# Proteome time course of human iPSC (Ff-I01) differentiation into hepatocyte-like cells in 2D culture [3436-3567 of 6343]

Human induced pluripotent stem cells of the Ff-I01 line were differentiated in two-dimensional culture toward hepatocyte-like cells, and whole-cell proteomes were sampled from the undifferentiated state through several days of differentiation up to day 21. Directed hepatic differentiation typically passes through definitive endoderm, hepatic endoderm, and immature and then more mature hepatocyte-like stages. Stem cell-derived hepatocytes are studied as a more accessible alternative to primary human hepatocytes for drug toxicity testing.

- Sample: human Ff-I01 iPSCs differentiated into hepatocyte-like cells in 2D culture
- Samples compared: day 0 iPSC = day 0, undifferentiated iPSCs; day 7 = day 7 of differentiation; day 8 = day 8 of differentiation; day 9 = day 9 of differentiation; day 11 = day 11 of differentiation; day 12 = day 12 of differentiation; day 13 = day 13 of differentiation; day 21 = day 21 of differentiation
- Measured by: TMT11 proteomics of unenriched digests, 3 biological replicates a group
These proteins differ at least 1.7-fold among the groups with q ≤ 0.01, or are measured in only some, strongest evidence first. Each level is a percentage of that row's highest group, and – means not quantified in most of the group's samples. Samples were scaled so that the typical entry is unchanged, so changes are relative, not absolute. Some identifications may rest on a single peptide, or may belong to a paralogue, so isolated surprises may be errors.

| Gene name | Protein | day 0 iPSC | day 7 | day 8 | day 9 | day 11 | day 12 | day 13 | day 21 |
| --- | --- | --- | --- | --- | --- | --- | --- | --- | --- |
| CLK4 | Dual specificity protein kinase CLK4 | 28 | 94 | 100 | 67 | 46 | 49 | 45 | 95 |
| HMGN1 | Non-histone chromosomal protein HMG-14 | 40 | 90 | 86 | 87 | 93 | 100 | 72 | 32 |
| RANGAP1 | Ran GTPase-activating protein 1 | 98 | 100 | 81 | 75 | 60 | 47 | 47 | 45 |
| GNPNAT1 | Glucosamine 6-phosphate N-acetyltransferase | 100 | 46 | 38 | 42 | 34 | 31 | 28 | 23 |
| CSNK2B | Casein kinase II subunit beta | 84 | 100 | 80 | 83 | 67 | 59 | 56 | 40 |
| CENPC | Centromere protein C | 47 | 86 | 100 | 86 | 80 | 74 | 71 | 34 |
| MLLT11 | Protein AF1q | 100 | 47 | 51 | 50 | 28 | 27 | 18 | 21 |
| ABCC1 | Multidrug resistance-associated protein 1 | 77 | 88 | 100 | 91 | 70 | 62 | 53 | 33 |
| EMG1 | Ribosomal RNA small subunit methyltransferase NEP1 | 85 | 100 | 75 | 55 | 59 | 54 | 54 | 40 |
| SBDS | Ribosome maturation protein SBDS | 35 | 38 | 34 | 34 | 32 | 52 | 43 | 100 |
| HTATSF1 | 17S U2 SnRNP complex component HTATSF1 | 100 | 79 | 76 | 81 | 70 | 46 | 48 | 38 |
| THUMPD3 | tRNA (guanine(6)-N(2))-methyltransferase THUMP3 | 100 | 43 | 52 | 45 | 37 | 39 | 29 | 38 |
| AHCYL1 | S-adenosylhomocysteine hydrolase-like protein 1 | 100 | 37 | 39 | 47 | 56 | 54 | 51 | 88 |
| PLXNB2 | Plexin-B2 | 30 | 46 | 49 | 48 | 49 | 50 | 65 | 100 |
| SF3A3 | Splicing factor 3A subunit 3 | 92 | 100 | 87 | 87 | 74 | 58 | 61 | 42 |
| LIG4 | DNA ligase 4 | 35 | 83 | 87 | 74 | 63 | 54 | 46 | 100 |
| RALGAPA2 | Ral GTPase-activating protein subunit alpha-2 | 52 | 34 | 44 | 50 | 54 | 59 | 51 | 100 |
| WDR18 | WD repeat-containing protein 18 | 65 | 100 | 87 | 80 | 67 | 55 | 55 | 38 |
| CTTN | Src substrate cortactin | 47 | 45 | 44 | 38 | 45 | 53 | 68 | 100 |
| PHF14 | PHD finger protein 14 | 37 | 100 | 97 | 91 | 80 | 70 | 66 | 38 |
| TMEM70 | Transmembrane protein 70, mitochondrial | 36 | 69 | 70 | 73 | 79 | 82 | 85 | 100 |
| NUDT19 | Acyl-coenzyme A diphosphatase NUDT19 | 32 | 88 | 87 | 67 | 65 | 82 | 98 | 100 |
| FTO | Alpha-ketoglutarate-dependent dioxygenase FTO | 100 | 54 | 57 | 60 | 52 | 39 | 38 | 21 |
| USF1 | Upstream stimulatory factor 1 | 60 | 100 | 81 | 76 | 62 | 47 | 52 | 36 |
| EPS15 | Epidermal growth factor receptor substrate 15 | 75 | 39 | 40 | 50 | 65 | 81 | 76 | 100 |
| NAA25 | N-alpha-acetyltransferase 25, NatB auxiliary subunit | 100 | 36 | 31 | 34 | 36 | 35 | 37 | 33 |
| ARHGAP42 | Rho GTPase-activating protein 42 | 35 | 100 | 81 | 78 | 64 | 49 | 55 | 32 |
| SEC23IP | SEC23-interacting protein | 74 | 38 | 41 | 45 | 50 | 52 | 57 | 100 |
| CNIH4 | Protein cornichon homolog 4 | 28 | 45 | 67 | 54 | 52 | 49 | 40 | 100 |
| RPS26 | Small ribosomal subunit protein eS26 | 100 | 35 | 45 | 54 | 54 | 56 | 48 | 78 |
| KRI1 | Protein KRI1 homolog | 37 | 100 | 97 | 79 | 55 | 47 | 45 | 41 |
| BSDC1 | BSD domain-containing protein 1 | 38 | 43 | 50 | 47 | 60 | 75 | 87 | 100 |
| PJA2 | E3 ubiquitin-protein ligase Praja-2 | 100 | 34 | 36 | 37 | 67 | 72 | 65 | 30 |
| UTP6 | U3 small nucleolar RNA-associated protein 6 homolog | 84 | 100 | 94 | 75 | 73 | 66 | 61 | 33 |
| MAN2A2 | Alpha-mannosidase 2x | 13 | 61 | 62 | 83 | 96 | 100 | 95 | 68 |
| ARB2A | Cotranscriptional regulator ARB2A | 88 | 93 | 89 | 100 | 96 | 82 | 82 | 40 |
| DDI2 | Protein DDI1 homolog 2 | 63 | 33 | 30 | 39 | 46 | 56 | 53 | 100 |
| ELAVL1 | ELAV-like protein 1 | 58 | 99 | 100 | 79 | 77 | 67 | 68 | 36 |
| HEATR6 | HEAT repeat-containing protein 6 | 100 | 48 | 49 | 58 | 57 | 56 | 46 | 30 |
| SEPT10 | Septin-10 | 100 | 42 | 37 | 45 | 66 | 65 | 67 | 81 |
| CTR9 | RNA polymerase-associated protein CTR9 homolog | 78 | 100 | 89 | 87 | 74 | 66 | 62 | 39 |
| ELP4 | Elongator complex protein 4 | 100 | 49 | 58 | 51 | 50 | 53 | 37 | 31 |
| DTD1 | D-aminoacyl-tRNA deacylase 1 | 100 | 68 | 64 | 64 | 51 | 46 | 36 | 23 |
| TCF25 | Ribosome quality control complex subunit TCF25 | 57 | 39 | 48 | 54 | 73 | 87 | 100 | 70 |
| CNKSR3 | Connector enhancer of kinase suppressor of ras 3 | 32 | 40 | 44 | 49 | 66 | 87 | 100 | 75 |
| TOR1B | Torsin-1B | 32 | 83 | 78 | 60 | 43 | 50 | 52 | 100 |
| RNMT | mRNA cap guanine-N(7) methyltransferase | 100 | 97 | 88 | 92 | 68 | 58 | 53 | 44 |
| YEATS2 | YEATS domain-containing protein 2 | 86 | 100 | 86 | 82 | 88 | 71 | 71 | 36 |
| ZFYVE21 | Zinc finger FYVE domain-containing protein 21 | 100 | 43 | 46 | 70 | 71 | 69 | 74 | 36 |
| TXNDC9 | Thioredoxin domain-containing protein 9 | 100 | 46 | 38 | 35 | 32 | 32 | 29 | 36 |
| PELP1 | Proline-, glutamic acid- and leucine-rich protein 1 | 79 | 100 | 90 | 69 | 56 | 54 | 50 | 36 |
| FAM98A | Protein FAM98A | 100 | 38 | 40 | 41 | 43 | 58 | 49 | 63 |
| SLC25A13 | Electrogenic aspartate/glutamate antiporter SLC25A13, mitochondrial | 37 | 100 | 92 | 70 | 73 | 78 | 82 | 100 |
| MARS1 | Methionine--tRNA ligase, cytoplasmic | 100 | 52 | 54 | 50 | 46 | 44 | 40 | 46 |
| PLEKHA5 | Pleckstrin homology domain-containing family A member 5 | 48 | 46 | 39 | 40 | 54 | 71 | 79 | 100 |
| QKI | KH domain-containing RNA-binding protein QKI | 90 | 100 | 87 | 71 | 92 | 83 | 95 | 36 |
| RABEPK | Rab9 effector protein with kelch motifs | 100 | 36 | 32 | 31 | 41 | 46 | 53 | 78 |
| OCRL | Inositol polyphosphate 5-phosphatase OCRL | 100 | 43 | 49 | 57 | 59 | 67 | 68 | 99 |
| ZBTB43 | Zinc finger and BTB domain-containing protein 43 | 35 | 100 | 100 | 87 | 79 | 61 | 59 | 48 |
| PPP1R18 | Phostensin | 38 | 100 | 78 | 75 | 62 | 61 | 64 | 50 |
| FKBP1A | Peptidyl-prolyl cis-trans isomerase FKBP1A | 100 | 30 | 23 | 33 | 25 | 28 | 33 | 58 |
| DNPEP | Aspartyl aminopeptidase | 75 | 33 | 34 | 41 | 53 | 64 | 67 | 100 |
| GLMP | Glycosylated lysosomal membrane protein | 29 | 60 | 65 | 52 | 72 | 71 | 91 | 100 |
| PDS5A | Sister chromatid cohesion protein PDS5 homolog A | 70 | 100 | 100 | 98 | 92 | 73 | 65 | 45 |
| STX17 | Syntaxin-17 | 31 | 92 | 99 | 88 | 84 | 85 | 100 | 66 |
| SNRPN | Small nuclear ribonucleoprotein-associated proteins B and B | 80 | 100 | 87 | 88 | 73 | 59 | 61 | 42 |
| GGT7 | Glutathione hydrolase 7 | 36 | 69 | 84 | 100 | 82 | 67 | 56 | 33 |
| TPK1 | Thiamin pyrophosphokinase 1 | 22 | 55 | 72 | 90 | 79 | 85 | 100 | 77 |
| MT-CO2 | Cytochrome c oxidase subunit 2 | 35 | 45 | 40 | 41 | 50 | 54 | 69 | 100 |
| PLEKHG4B | Pleckstrin homology domain-containing family G member 4B | 100 | 32 | 34 | 30 | 24 | 19 | 28 | 33 |
| USP30 | Ubiquitin carboxyl-terminal hydrolase | 20 | 39 | 54 | 42 | 54 | 75 | 100 | 40 |
| SPTLC1 | Serine palmitoyltransferase 1 | 34 | 77 | 88 | 78 | 77 | 100 | 96 | 47 |
| PKN3 | Serine/threonine-protein kinase N3 | 42 | 100 | 73 | 69 | 51 | 38 | 39 | 28 |
| DDX17 | Probable ATP-dependent RNA helicase DDX17 | 55 | 100 | 89 | 88 | 87 | 76 | 78 | 37 |
| OGFOD3 | 2-oxoglutarate and iron-dependent oxygenase domain-containing protein 3 | 34 | 47 | 56 | 45 | 80 | 88 | 100 | 79 |
| VTI1B | Vesicle transport through interaction with t-SNAREs homolog 1B | 35 | 59 | 61 | 67 | 78 | 91 | 100 | 77 |
| GNA12 | Guanine nucleotide-binding protein subunit alpha-12 | 35 | 47 | 54 | 45 | 61 | 91 | 100 | 93 |
| PPP2CA | Serine/threonine-protein phosphatase 2A catalytic subunit alpha isoform | 100 | 25 | 27 | 26 | 24 | 20 | 21 | 23 |
| SSU72 | RNA polymerase II subunit A C-terminal domain phosphatase SSU72 | 80 | 100 | 90 | 89 | 68 | 58 | 55 | 42 |
| TPGS1 | Tubulin polyglutamylase complex subunit 1 | 100 | 51 | 52 | 46 | 32 | 29 | 28 | 63 |
| IBA57 | Iron-sulfur cluster assembly factor IBA57, mitochondrial | 33 | 41 | 40 | 36 | 42 | 46 | 55 | 100 |
| CAPG | Macrophage-capping protein | 28 | 25 | 29 | 30 | 27 | 41 | 48 | 100 |
| KBTBD8 | Kelch repeat and BTB domain-containing protein 8 | 18 | 43 | 80 | 100 | 77 | 68 | 50 | 42 |
| CNP | 2',3'-cyclic-nucleotide 3'-phosphodiesterase | 36 | 69 | 73 | 58 | 50 | 53 | 57 | 100 |
| AKAP10 | A-kinase anchor protein 10, mitochondrial | 45 | 37 | 36 | 40 | 43 | 42 | 48 | 100 |
| MAFG | Transcription factor MafG | 28 | 100 | 78 | 60 | 43 | 35 | 34 | 41 |
| POLR1C | DNA-directed RNA polymerases I and III subunit RPAC1 | 95 | 100 | 88 | 79 | 73 | 61 | 60 | 41 |
| NGDN | Neuroguidin | 58 | 100 | 96 | 77 | 62 | 52 | 50 | 36 |
| FOCAD | Focadhesin | 100 | 34 | 41 | 46 | 53 | 58 | 52 | 49 |
| METTL3 | N(6)-adenosine-methyltransferase catalytic subunit METTL3 | 100 | 54 | 54 | 58 | 57 | 46 | 46 | 35 |
| NRP2 | Neuropilin-2 | 70 | 100 | 63 | 36 | 26 | 25 | 24 | 20 |
| EVL | Ena/VASP-like protein | 52 | 31 | 30 | 45 | 80 | 91 | 100 | 91 |
| BCL2L2 | Bcl-2-like protein 2 | 68 | 94 | 94 | 100 | 93 | 78 | 74 | 37 |
| STAT1 | Signal transducer and activator of transcription 1-alpha/beta | 94 | 44 | 46 | 44 | 42 | 44 | 34 | 100 |
| FARP2 | FERM, ARHGEF and pleckstrin domain-containing protein 2 | 37 | 43 | 46 | 43 | 57 | 81 | 84 | 100 |
| H2BC12L | Histone H2B type F-S | 80 | 98 | 100 | 99 | 94 | 78 | 60 | 32 |
| DIABLO | Diablo IAP-binding mitochondrial protein | 33 | 89 | 63 | 54 | 51 | 54 | 67 | 100 |
| CCT3 | T-complex protein 1 subunit gamma | 100 | 65 | 63 | 66 | 53 | 48 | 39 | 36 |
| EMC3 | ER membrane protein complex subunit 3 | 22 | 89 | 100 | 88 | 61 | 72 | 53 | 80 |
| RP9 | Retinitis pigmentosa 9 protein | 35 | 100 | 76 | 76 | 55 | 46 | 46 | 34 |
| DDX42 | ATP-dependent RNA helicase DDX42 | 100 | 83 | 74 | 83 | 69 | 62 | 54 | 36 |
| SLMAP | Sarcolemmal membrane-associated protein | 33 | 64 | 76 | 68 | 67 | 75 | 73 | 100 |
| SLC38A9 | Sodium-coupled neutral amino acid transporter 9 | 28 | 55 | 56 | 60 | 53 | 55 | 62 | 100 |
| HMGN4 | High mobility group nucleosome-binding domain-containing protein 4 | 19 | 100 | 97 | 65 | 85 | 88 | 64 | 53 |
| TMEM177 | Transmembrane protein 177 | 29 | 40 | 47 | 38 | 52 | 66 | 78 | 100 |
| FCF1 | rRNA-processing protein FCF1 homolog | 100 | 58 | 71 | 68 | 67 | 68 | 53 | 27 |
| ENO3 | Beta-enolase | 70 | 100 | 69 | 74 | 52 | 39 | 40 | 24 |
| UBE2J2 | Ubiquitin-conjugating enzyme E2 J2 | 34 | 88 | 79 | 78 | 84 | 100 | 98 | 94 |
| CCNT1 | Cyclin-T1 | 47 | 100 | 88 | 89 | 54 | 44 | 43 | 43 |
| MPI | Mannose-6-phosphate isomerase | 100 | 30 | 33 | 32 | 36 | 35 | 39 | 96 |
| DR1 | Protein Dr1 | 100 | 82 | 71 | 73 | 66 | 54 | 50 | 29 |
| CYB5B | Cytochrome b5 type B | 33 | 60 | 62 | 56 | 53 | 57 | 52 | 100 |
| POFUT1 | GDP-fucose protein O-fucosyltransferase 1 | 33 | 93 | 94 | 77 | 79 | 96 | 100 | 65 |
| FAM234B | Protein FAM234B | 84 | 100 | 77 | 71 | 45 | 34 | 25 | 15 |
| ILRUN | Protein ILRUN | 100 | 51 | 48 | 51 | 46 | 46 | 37 | 27 |
| FAM20B | Glycosaminoglycan xylosylkinase | 35 | 41 | 47 | 40 | 54 | 65 | 82 | 100 |
| HTT | Huntingtin | 100 | 35 | 42 | 51 | 56 | 61 | 62 | 64 |
| ETHE1 | Persulfide dioxygenase ETHE1, mitochondrial | 33 | 36 | 42 | 32 | 40 | 53 | 64 | 100 |
| NOVA1 | RNA-binding protein Nova-1 | 100 | 43 | 39 | 45 | 45 | 37 | 35 | 24 |
| ZBTB40 | Zinc finger and BTB domain-containing protein 40 | 32 | 79 | 74 | 100 | 87 | 90 | 59 | 61 |
| DUS2 | tRNA-dihydrouridine(20) synthase | 100 | 98 | 93 | 91 | 80 | 70 | 62 | 39 |
| LRCH1 | Leucine-rich repeat and calponin homology domain-containing protein 1 | 44 | 42 | 50 | 68 | 100 | 93 | 91 | 72 |
| ROR1 | Inactive tyrosine-protein kinase transmembrane receptor ROR1 | 68 | 72 | 100 | 73 | 59 | 68 | 95 | 31 |
| HNRNPA1 | Heterogeneous nuclear ribonucleoprotein A1 | 86 | 100 | 84 | 88 | 89 | 78 | 76 | 38 |
| ACTR6 | Actin-related protein 6 | 63 | 100 | 84 | 63 | 55 | 53 | 55 | 33 |
| ARFGAP1 | ADP-ribosylation factor GTPase-activating protein 1 | 43 | 38 | 45 | 48 | 60 | 74 | 78 | 100 |
| LMO4 | LIM domain transcription factor LMO4 | 100 | 45 | 40 | 67 | 57 | 39 | 34 | 20 |
| MTREX | Exosome RNA helicase MTR4 | 91 | 100 | 83 | 67 | 56 | 50 | 47 | 43 |
| CCT4 | T-complex protein 1 subunit delta | 100 | 54 | 50 | 51 | 44 | 40 | 32 | 31 |
| PMM2 | Phosphomannomutase 2 | 65 | 29 | 30 | 32 | 35 | 39 | 45 | 100 |
| MUTYH | Adenine DNA glycosylase | 100 | 53 | 52 | 54 | 48 | 41 | 36 | 29 |
| SLC25A6 | ADP/ATP translocase 3 | 30 | 56 | 68 | 49 | 67 | 79 | 87 | 100 |